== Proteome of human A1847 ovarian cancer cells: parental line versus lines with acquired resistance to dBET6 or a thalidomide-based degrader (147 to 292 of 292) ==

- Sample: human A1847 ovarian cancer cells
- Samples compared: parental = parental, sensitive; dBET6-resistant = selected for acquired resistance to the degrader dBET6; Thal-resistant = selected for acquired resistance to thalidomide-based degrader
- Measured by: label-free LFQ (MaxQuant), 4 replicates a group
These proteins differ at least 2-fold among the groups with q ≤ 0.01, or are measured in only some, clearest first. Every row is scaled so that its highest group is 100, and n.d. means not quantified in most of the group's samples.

Symbol	parental	dBET6-resistant	Thal-resistant
TIPRL	100	47	29
IFITM3	100	n.d.	30
LGALS3	100	47	61
GPX1	100	49	71
SPC25	100	32	39
SUPT4H1	40	100	85
ZHX1	44	45	100
DIMT1	100	31	52
PGM3	46	100	66
RAI14	100	50	48
TBC1D4	49	78	100
GPI	100	46	76
ITPA	49	100	80
FDFT1	43	66	100
ANXA7	100	69	49
SNRPD1	100	47	28
SNTB2	100	32	47
TFPI2	85	100	41
PLEKHA2	100	29	51
PDXK	100	40	45
PAPSS2	100	80	49
ACAT2	100	42	70
MRPL28	31	77	100
GIPC1	100	31	33
TRNT1	75	49	100
RNF5	42	100	99
CHST14	31	38	100
KIDINS220	39	86	100
AKAP12	50	90	100
DAB2	100	42	34
FXR2	47	100	85
ERGIC1	100	34	42
SCLY	38	100	100
PSMA3	100	50	62
TATDN1	42	85	100
RETSAT	100	61	38
CPSF7	100	45	52
GPC1	100	49	80
OPTN	75	100	41
GPAA1	100	34	39
KATNAL1	100	43	40
ADGRL2	37	100	94
GGH	34	100	56
IDH2	100	49	34
SLC4A7	45	51	100
SLC25A40	n.d.	100	37
CCAR2	49	85	100
SORT1	100	n.d.	37
FMN2	40	100	59
EIF4ENIF1	100	63	36
IGF2R	36	100	91
PYCR3	40	100	88
UBE2G1	100	33	45
WWC1	100	47	38
MRPL43	100	46	33
SENP3	100	37	38
NME2/NME2P1	100	41	52
MCFD2	43	100	91
YES1	44	100	72
F3	100	43	46
ABHD11	41	60	100
TUFT1	97	100	35
RIDA	48	89	100
NT5C	35	100	89
SMTN	45	100	66
UBE2C	100	46	70
ALAS1	44	100	100
GUK1	100	46	53
GCLC	45	100	74
NIBAN1	85	100	41
JUP	100	63	47
TUBB3	100	50	49
PPP3CC	43	94	100
SRSF5	88	40	100
HNRNPDL	100	46	71
PRMT3	100	38	96
SCCPDH	100	78	46
POLR2G	40	n.d.	100
PHPT1	100	40	47
MTBP	39	75	100
LARP4	49	71	100
QPRT	100	40	47
SDE2	47	94	100
FDXR	100	50	42
FAM91A1	47	63	100
PSMA2	100	39	54
COL6A1	44	42	100
PTMA	47	100	79
CAPN1	100	46	63
EHD2	100	45	59
RTN1	100	61	42
PAIP1	100	44	60
OXCT1	100	54	50
ARL3	100	65	45
ACSF3	41	78	100
ELOVL5	45	76	100
PFDN4	100	41	75
DSCC1	40	46	100
URI1	47	100	84
SEL1L	39	100	99
CDC20	41	66	100
COA6	73	43	100
COG1	49	100	67
HNRNPAB	100	45	63
GNAO1	100	53	50
AK6	100	40	70
RPS28	100	40	55
GLO1	100	45	81
DDX50	84	100	49
RPS12	100	41	47
KIF11	48	100	66
SP100	51	100	45
CDK5RAP3	100	80	41
NCDN	47	100	85
RBM19	48	83	100
NEK3	41	100	63
STARD13	50	100	90
CTSB	100	67	42
RBM6	100	45	57
TMEM65	63	49	100
VPS53	48	100	89
PTS	100	46	54
SERPINB8	98	100	47
JMJD6	92	45	100
DBI	100	59	45
PRIM1	50	100	90
CD44	100	65	44
PSMD10	46	100	65
FUT11	100	59	47
RHOF	100	49	48
BRD2	73	48	100
FNBP1L	100	49	46
ACYP1	46	100	99
MRPL41	49	76	100
SURF1	46	100	76
PARP12	100	58	48
UFD1	50	100	95
PRR11	47	100	84
NGLY1	50	81	100
PTDSS2	47	100	81
LONP2	100	53	48
SUOX	100	48	55
DHX32	49	n.d.	100
EIF2AK2	100	49	62
TFAM	100	53	50
FHL1	100	56	50